## Endocannabinoids and related lipids in fetal and newborn sheep adipose tissue after gestational hypoxia

Adipose tissue was taken from fetal sheep and from two-week-old lambs whose mothers were kept either at low altitude or at a high-altitude station (3800 m) for more than 100 days of pregnancy, a long-standing model of chronic gestational hypoxia. Tissue extracts were profiled by targeted liquid chromatography–tandem mass spectrometry for N-acylethanolamines (such as anandamide, NAE 20:4), monoacylglycerols (such as 2-arachidonoylglycerol, MG 20:4) and related fatty-acid amides. These lipids act as signalling molecules through cannabinoid and related receptors and take part in inflammation and energy balance.

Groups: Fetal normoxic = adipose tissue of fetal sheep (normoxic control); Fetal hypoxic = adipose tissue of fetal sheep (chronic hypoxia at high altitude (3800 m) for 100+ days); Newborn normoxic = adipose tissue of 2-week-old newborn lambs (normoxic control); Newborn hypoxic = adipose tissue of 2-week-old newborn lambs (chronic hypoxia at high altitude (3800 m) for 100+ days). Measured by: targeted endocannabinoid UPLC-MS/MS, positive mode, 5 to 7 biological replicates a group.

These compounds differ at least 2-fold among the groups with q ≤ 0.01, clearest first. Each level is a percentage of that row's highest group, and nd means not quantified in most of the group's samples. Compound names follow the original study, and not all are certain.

name,Fetal normoxic,Fetal hypoxic,Newborn normoxic,Newborn hypoxic
NAE 18:3,4,1,100,7
MG 18:2,4,3,100,43
NAE 18:2,12,6,100,12
NAE 20:4,100,47,20,9
NAE 18:1,59,28,100,9
NAE 22:6,100,68,55,22
MG 20:4,66,100,67,34
NAE 22:4,56,100,43,53

Ethanolamides and glycerol esters of linoleic and linolenic acid (NAE 18:2, NAE 18:3, MG 18:2) reach their highest levels in adipose from normoxic newborn lambs, while anandamide (NAE 20:4) and docosahexaenoyl ethanolamide (NAE 22:6) peak in normoxic fetal adipose. Levels vary considerably between animals, and the adipose depot sampled is not specified.